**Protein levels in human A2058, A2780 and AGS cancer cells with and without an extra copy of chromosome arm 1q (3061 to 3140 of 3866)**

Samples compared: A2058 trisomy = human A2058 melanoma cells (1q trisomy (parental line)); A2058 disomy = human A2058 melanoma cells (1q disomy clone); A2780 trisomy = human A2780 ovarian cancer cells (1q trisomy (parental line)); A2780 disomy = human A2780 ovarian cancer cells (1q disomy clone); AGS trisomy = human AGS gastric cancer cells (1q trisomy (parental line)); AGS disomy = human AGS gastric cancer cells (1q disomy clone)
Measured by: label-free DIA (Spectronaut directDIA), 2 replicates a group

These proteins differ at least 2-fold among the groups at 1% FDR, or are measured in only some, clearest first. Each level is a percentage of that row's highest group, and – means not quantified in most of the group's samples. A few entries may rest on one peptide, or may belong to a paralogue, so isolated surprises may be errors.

Zinc finger protein 800 (ZNF800) [Q2TB10]: A2058 trisomy = 53, A2058 disomy = 100, A2780 trisomy = 32, A2780 disomy = 37, AGS trisomy = 25, AGS disomy = 29; Cytoskeleton-associated protein 4 (CKAP4) [Q07065]: A2058 trisomy = 59, A2058 disomy = 100, A2780 trisomy = 48, A2780 disomy = 34, AGS trisomy = 31, AGS disomy = 45; ADP-ribosylation factor-like protein 8A (ARL8A) [Q96BM9]: A2058 trisomy = 55, A2058 disomy = 55, A2780 trisomy = 35, A2780 disomy = 44, AGS trisomy = 100, AGS disomy = 82; Glucosamine-6-phosphate deaminase 1 (GNPDA1) [P46926]: A2058 trisomy = 100, A2058 disomy = 66, A2780 trisomy = 46, A2780 disomy = 69, AGS trisomy = 55, AGS disomy = 60; Nucleolar protein 12 (NOL12) [Q9UGY1]: A2058 trisomy = 97, A2058 disomy = 89, A2780 trisomy = 95, A2780 disomy = 100, AGS trisomy = 48, AGS disomy = 48; Large ribosomal subunit protein eL37 (RPL37) [P61927]: A2058 trisomy = 68, A2058 disomy = 81, A2780 trisomy = 29, A2780 disomy = 65, AGS trisomy = 100, AGS disomy = 77; BTB/POZ domain-containing protein KCTD5 (KCTD5) [Q9NXV2]: A2058 trisomy = 47, A2058 disomy = 50, A2780 trisomy = 47, A2780 disomy = 48, AGS trisomy = 88, AGS disomy = 100; Transmembrane emp24 domain-containing protein 3 (TMED3) [Q9Y3Q3]: A2058 trisomy = 81, A2058 disomy = 69, A2780 trisomy = 41, A2780 disomy = 55, AGS trisomy = 100, AGS disomy = 84; B-cell CLL/lymphoma 7 protein family member B (BCL7B) [Q9BQE9]: A2058 trisomy = 82, A2058 disomy = 100, A2780 trisomy = 42, A2780 disomy = 53, AGS trisomy = 79, AGS disomy = 83; HIG1 domain family member 1A, mitochondrial (HIGD1A) [Q9Y241]: A2058 trisomy = 24, A2058 disomy = 33, A2780 trisomy = 60, A2780 disomy = 53, AGS trisomy = 67, AGS disomy = 100; SURP and G-patch domain-containing protein 1 (SUGP1) [Q8IWZ8]: A2058 trisomy = 54, A2058 disomy = 46, A2780 trisomy = 100, A2780 disomy = 89, AGS trisomy = 84, AGS disomy = 81; Small integral membrane protein 1 (SMIM1) [B2RUZ4]: A2058 trisomy = 24, A2058 disomy = 34, A2780 trisomy = 55, A2780 disomy = 100, AGS trisomy = –, AGS disomy = –; Peroxisomal 2,4-dienoyl-CoA reductase [(3E)-enoyl-CoA-producing] (DECR2) [Q9NUI1]: A2058 trisomy = 89, A2058 disomy = 100, A2780 trisomy = 47, A2780 disomy = 44, AGS trisomy = 82, AGS disomy = 80; Olfactory receptor 52M1 (OR52M1) [Q8NGK5]: A2058 trisomy = 100, A2058 disomy = 80, A2780 trisomy = 67, A2780 disomy = 54, AGS trisomy = 52, AGS disomy = 41; Fasciculation and elongation protein zeta-2 (FEZ2) [Q9UHY8]: A2058 trisomy = 60, A2058 disomy = 49, A2780 trisomy = 88, A2780 disomy = 100, AGS trisomy = 67, AGS disomy = 44; Leucine carboxyl methyltransferase 1 (LCMT1) [Q9UIC8]: A2058 trisomy = 47, A2058 disomy = 49, A2780 trisomy = 70, A2780 disomy = 100, AGS trisomy = 55, AGS disomy = 73; AKT-interacting protein (AKTIP) [Q9H8T0]: A2058 trisomy = 51, A2058 disomy = 71, A2780 trisomy = 32, A2780 disomy = 43, AGS trisomy = 100, AGS disomy = 100; Proton-coupled zinc antiporter SLC30A5 (SLC30A5) [Q8TAD4]: A2058 trisomy = 100, A2058 disomy = 93, A2780 trisomy = 89, A2780 disomy = 94, AGS trisomy = 49, AGS disomy = 43; Sentrin-specific protease 6 (SENP6) [Q9GZR1]: A2058 trisomy = 44, A2058 disomy = 43, A2780 trisomy = 100, A2780 disomy = 98, AGS trisomy = 78, AGS disomy = 76; [Pyruvate dehydrogenase [acetyl-transferring]]-phosphatase 2, mitochondrial (PDP2) [Q9P2J9]: A2058 trisomy = 51, A2058 disomy = 52, A2780 trisomy = 81, A2780 disomy = 100, AGS trisomy = 41, AGS disomy = 33; Vesicle-trafficking protein SEC22b (SEC22B) [O75396]: A2058 trisomy = 57, A2058 disomy = 100, A2780 trisomy = 35, A2780 disomy = 35, AGS trisomy = 50, AGS disomy = 61; Melanophilin (MLPH) [Q9BV36]: A2058 trisomy = 32, A2058 disomy = 91, A2780 trisomy = 41, A2780 disomy = –, AGS trisomy = 100, AGS disomy = 76; S-adenosylmethionine synthase isoform type-1 (MAT1A) [Q00266]: A2058 trisomy = 34, A2058 disomy = 30, A2780 trisomy = 45, A2780 disomy = 100, AGS trisomy = 32, AGS disomy = 28; Taperin (TPRN) [Q4KMQ1]: A2058 trisomy = 55, A2058 disomy = 42, A2780 trisomy = 65, A2780 disomy = 50, AGS trisomy = 100, AGS disomy = 86; Mitochondrial fission regulator 1 (MTFR1) [Q15390]: A2058 trisomy = 100, A2058 disomy = 94, A2780 trisomy = 50, A2780 disomy = 43, AGS trisomy = 64, AGS disomy = 73; Melanoma-associated antigen C1 (MAGEC1) [O60732]: A2058 trisomy = 54, A2058 disomy = 100, A2780 trisomy = –, A2780 disomy = –, AGS trisomy = –, AGS disomy = 29; REST corepressor 2 (RCOR2) [Q8IZ40]: A2058 trisomy = 50, A2058 disomy = 32, A2780 trisomy = 100, A2780 disomy = 88, AGS trisomy = 76, AGS disomy = 59; Vacuolar protein sorting-associated protein 26B (VPS26B) [Q4G0F5]: A2058 trisomy = 75, A2058 disomy = 48, A2780 trisomy = 100, A2780 disomy = 90, AGS trisomy = 61, AGS disomy = 57.
Mitochondrial intermediate peptidase (MIPEP) [Q99797]: A2058 trisomy = 100, A2058 disomy = 68, A2780 trisomy = 52, A2780 disomy = 49, AGS trisomy = 61, AGS disomy = 71; FERM domain-containing protein 5 (FRMD5) [Q7Z6J6]: A2058 trisomy = 26, A2058 disomy = 27, A2780 trisomy = –, A2780 disomy = –, AGS trisomy = 58, AGS disomy = 100; Cytochrome c oxidase subunit 7A2-like, mitochondrial (COX7A2L) [O14548]: A2058 trisomy = 93, A2058 disomy = 100, A2780 trisomy = 65, A2780 disomy = 64, AGS trisomy = 39, AGS disomy = 44; Mid1-interacting protein 1 (MID1IP1) [Q9NPA3]: A2058 trisomy = 69, A2058 disomy = 36, A2780 trisomy = 97, A2780 disomy = 100, AGS trisomy = 57, AGS disomy = 37; Polycomb complex protein BMI-1 (BMI1) [P35226]: A2058 trisomy = 47, A2058 disomy = 53, A2780 trisomy = 95, A2780 disomy = 100, AGS trisomy = 69, AGS disomy = 58; Serine incorporator 1 (SERINC1) [Q9NRX5]: A2058 trisomy = 56, A2058 disomy = 100, A2780 trisomy = 54, A2780 disomy = 49, AGS trisomy = 39, AGS disomy = 36; Membrane-associated tyrosine- and threonine-specific cdc2-inhibitory kinase (PKMYT1) [Q99640]: A2058 trisomy = 36, A2058 disomy = 45, A2780 trisomy = 100, A2780 disomy = 60, AGS trisomy = 29, AGS disomy = 39; Nucleolar MIF4G domain-containing protein 1 (NOM1) [Q5C9Z4]: A2058 trisomy = 69, A2058 disomy = 80, A2780 trisomy = 100, A2780 disomy = 100, AGS trisomy = 47, AGS disomy = 48; Signal peptide peptidase-like 2B (SPPL2B) [Q8TCT7]: A2058 trisomy = 45, A2058 disomy = 39, A2780 trisomy = 97, A2780 disomy = 89, AGS trisomy = 100, AGS disomy = 96; F-box only protein 11 (FBXO11) [Q86XK2]: A2058 trisomy = 77, A2058 disomy = 100, A2780 trisomy = 78, A2780 disomy = 75, AGS trisomy = 33, AGS disomy = 44; Major facilitator superfamily domain-containing protein 9 (MFSD9) [Q8NBP5]: A2058 trisomy = 26, A2058 disomy = 30, A2780 trisomy = 54, A2780 disomy = 75, AGS trisomy = 70, AGS disomy = 100; Protein arginine N-methyltransferase 9 (PRMT9) [Q6P2P2]: A2058 trisomy = 46, A2058 disomy = 42, A2780 trisomy = 96, A2780 disomy = 100, AGS trisomy = 84, AGS disomy = 88; Aurora kinase A (AURKA) [O14965]: A2058 trisomy = 66, A2058 disomy = 74, A2780 trisomy = 69, A2780 disomy = 46, AGS trisomy = 98, AGS disomy = 100; Homeobox and leucine zipper protein Homez (HOMEZ) [Q8IX15]: A2058 trisomy = 48, A2058 disomy = 43, A2780 trisomy = 93, A2780 disomy = 100, AGS trisomy = 59, AGS disomy = 44; RUN domain-containing protein 1 (RUNDC1) [Q96C34]: A2058 trisomy = 68, A2058 disomy = 100, A2780 trisomy = 52, A2780 disomy = 27, AGS trisomy = 69, AGS disomy = 51; Proto-oncogene c-Rel (REL) [Q04864]: A2058 trisomy = 41, A2058 disomy = 54, A2780 trisomy = 48, A2780 disomy = 42, AGS trisomy = 100, AGS disomy = 73; Guanine nucleotide-binding protein G(I)/G(S)/G(T) subunit beta-2 (GNB2) [P62879]: A2058 trisomy = 85, A2058 disomy = 100, A2780 trisomy = 50, A2780 disomy = 60, AGS trisomy = 78, AGS disomy = 85; LIM domain-containing protein 1 (LIMD1) [Q9UGP4]: A2058 trisomy = 45, A2058 disomy = 44, A2780 trisomy = 100, A2780 disomy = 94, AGS trisomy = 84, AGS disomy = 89; Conserved oligomeric Golgi complex subunit 3 (COG3) [Q96JB2]: A2058 trisomy = 89, A2058 disomy = 100, A2780 trisomy = 48, A2780 disomy = 58, AGS trisomy = 83, AGS disomy = 85; General transcription factor IIE subunit 1 (GTF2E1) [P29083]: A2058 trisomy = 51, A2058 disomy = 48, A2780 trisomy = 100, A2780 disomy = 96, AGS trisomy = 53, AGS disomy = 61; Cytochrome c oxidase subunit 3 (MT-CO3) [P00414]: A2058 trisomy = 100, A2058 disomy = 76, A2780 trisomy = 31, A2780 disomy = 75, AGS trisomy = 89, AGS disomy = 63; BCAS3 microtubule associated cell migration factor (BCAS3) [Q9H6U6]: A2058 trisomy = 60, A2058 disomy = 83, A2780 trisomy = 63, A2780 disomy = 100, AGS trisomy = 34, AGS disomy = 51; Transaldolase (TALDO1) [P37837]: A2058 trisomy = 87, A2058 disomy = 97, A2780 trisomy = 50, A2780 disomy = 55, AGS trisomy = 93, AGS disomy = 100; Gamma-tubulin complex component 6 (TUBGCP6) [Q96RT7]: A2058 trisomy = 100, A2058 disomy = 100, A2780 trisomy = 45, A2780 disomy = 51, AGS trisomy = 84, AGS disomy = 72; Mediator of RNA polymerase II transcription subunit 12 (MED12) [Q93074]: A2058 trisomy = 100, A2058 disomy = 93, A2780 trisomy = 54, A2780 disomy = 42, AGS trisomy = 92, AGS disomy = 85; Tyrosine-protein kinase JAK1 (JAK1) [P23458]: A2058 trisomy = 66, A2058 disomy = 100, A2780 trisomy = 52, A2780 disomy = 30, AGS trisomy = 55, AGS disomy = 47; Protein Shroom3 (SHROOM3) [Q8TF72]: A2058 trisomy = 39, A2058 disomy = 48, A2780 trisomy = 82, A2780 disomy = 95, AGS trisomy = 100, AGS disomy = 87; Protein angel homolog 2 (ANGEL2) [Q5VTE6]: A2058 trisomy = 75, A2058 disomy = 44, A2780 trisomy = 100, A2780 disomy = 60, AGS trisomy = 64, AGS disomy = 42.
UBAP1-MVB12-associated (UMA)-domain containing protein 1 (UMAD1) [C9J7I0]: A2058 trisomy = 70, A2058 disomy = 47, A2780 trisomy = 100, A2780 disomy = 96, AGS trisomy = 56, AGS disomy = 32; Transforming growth factor-beta-induced protein ig-h3 (TGFBI) [Q15582]: A2058 trisomy = 70, A2058 disomy = 100, A2780 trisomy = 32, A2780 disomy = 32, AGS trisomy = 89, AGS disomy = 88; Dipeptidyl peptidase 8 (DPP8) [Q6V1X1]: A2058 trisomy = 74, A2058 disomy = 76, A2780 trisomy = 74, A2780 disomy = 100, AGS trisomy = 49, AGS disomy = 34; Peroxiredoxin-2 (PRDX2) [P32119]: A2058 trisomy = 100, A2058 disomy = 83, A2780 trisomy = 91, A2780 disomy = 78, AGS trisomy = 58, AGS disomy = 46; 14-3-3 protein beta/alpha (YWHAB) [P31946]: A2058 trisomy = 64, A2058 disomy = 54, A2780 trisomy = 44, A2780 disomy = 53, AGS trisomy = 91, AGS disomy = 100; E3 ubiquitin-protein ligase SHPRH (SHPRH) [Q149N8]: A2058 trisomy = 35, A2058 disomy = 28, A2780 trisomy = 45, A2780 disomy = 39, AGS trisomy = 49, AGS disomy = 100; Kinetochore protein Spc25 (SPC25) [Q9HBM1]: A2058 trisomy = 59, A2058 disomy = 43, A2780 trisomy = 100, A2780 disomy = 75, AGS trisomy = 82, AGS disomy = 72; Cytoplasmic dynein 1 light intermediate chain 2 (DYNC1LI2) [O43237]: A2058 trisomy = 76, A2058 disomy = 71, A2780 trisomy = 50, A2780 disomy = 57, AGS trisomy = 100, AGS disomy = 98; Abasic site processing protein HMCES (HMCES) [Q96FZ2]: A2058 trisomy = 60, A2058 disomy = 52, A2780 trisomy = 100, A2780 disomy = 83, AGS trisomy = 50, AGS disomy = 45; FAST kinase domain-containing protein 3, mitochondrial (FASTKD3) [Q14CZ7]: A2058 trisomy = 100, A2058 disomy = 85, A2780 trisomy = 65, A2780 disomy = 61, AGS trisomy = 43, AGS disomy = 43; Exocyst complex component 4 (EXOC4) [Q96A65]: A2058 trisomy = 82, A2058 disomy = 86, A2780 trisomy = 47, A2780 disomy = 59, AGS trisomy = 100, AGS disomy = 96; NADH dehydrogenase [ubiquinone] iron-sulfur protein 7, mitochondrial (NDUFS7) [O75251]: A2058 trisomy = 46, A2058 disomy = 51, A2780 trisomy = 100, A2780 disomy = 77, AGS trisomy = 46, AGS disomy = 51; Platelet-activating factor acetylhydrolase 2, cytoplasmic (PAFAH2) [Q99487]: A2058 trisomy = 67, A2058 disomy = 100, A2780 trisomy = 41, A2780 disomy = 64, AGS trisomy = 84, AGS disomy = 76; Dual specificity protein kinase CLK1 (CLK1) [P49759]: A2058 trisomy = 97, A2058 disomy = 100, A2780 trisomy = 30, A2780 disomy = 42, AGS trisomy = 57, AGS disomy = 47; Sorting nexin-1 (SNX1) [Q13596]: A2058 trisomy = 100, A2058 disomy = 98, A2780 trisomy = 49, A2780 disomy = 63, AGS trisomy = 85, AGS disomy = 87; Phosphatidate phosphatase LPIN1 (LPIN1) [Q14693]: A2058 trisomy = 100, A2058 disomy = 57, A2780 trisomy = 41, A2780 disomy = 33, AGS trisomy = 36, AGS disomy = 61; TRIO and F-actin-binding protein (TRIOBP) [Q9H2D6]: A2058 trisomy = 73, A2058 disomy = 80, A2780 trisomy = 65, A2780 disomy = 100, AGS trisomy = 44, AGS disomy = 49; Pseudouridylate synthase TRUB2, mitochondrial (TRUB2) [O95900]: A2058 trisomy = 70, A2058 disomy = 74, A2780 trisomy = 98, A2780 disomy = 100, AGS trisomy = 46, AGS disomy = 48; Ataxin-3 (ATXN3) [P54252]: A2058 trisomy = 48, A2058 disomy = 56, A2780 trisomy = 57, A2780 disomy = 54, AGS trisomy = 84, AGS disomy = 100; Migration and invasion enhancer 1 (MIEN1) [Q9BRT3]: A2058 trisomy = 74, A2058 disomy = 81, A2780 trisomy = 49, A2780 disomy = 100, AGS trisomy = 37, AGS disomy = 33; Actin maturation protease (ACTMAP) [Q5BKX5]: A2058 trisomy = 40, A2058 disomy = 54, A2780 trisomy = 75, A2780 disomy = 100, AGS trisomy = 37, AGS disomy = 64; Cyclin-dependent kinase 19 (CDK19) [Q9BWU1]: A2058 trisomy = 100, A2058 disomy = 87, A2780 trisomy = 60, A2780 disomy = 70, AGS trisomy = 56, AGS disomy = 37; Lanosterol 14-alpha demethylase (CYP51A1) [Q16850]: A2058 trisomy = 74, A2058 disomy = 49, A2780 trisomy = 100, A2780 disomy = 63, AGS trisomy = 28, AGS disomy = 46; Peroxisomal membrane protein 2 (PXMP2) [Q9NR77]: A2058 trisomy = 63, A2058 disomy = 44, A2780 trisomy = 100, A2780 disomy = 83, AGS trisomy = 50, AGS disomy = 51.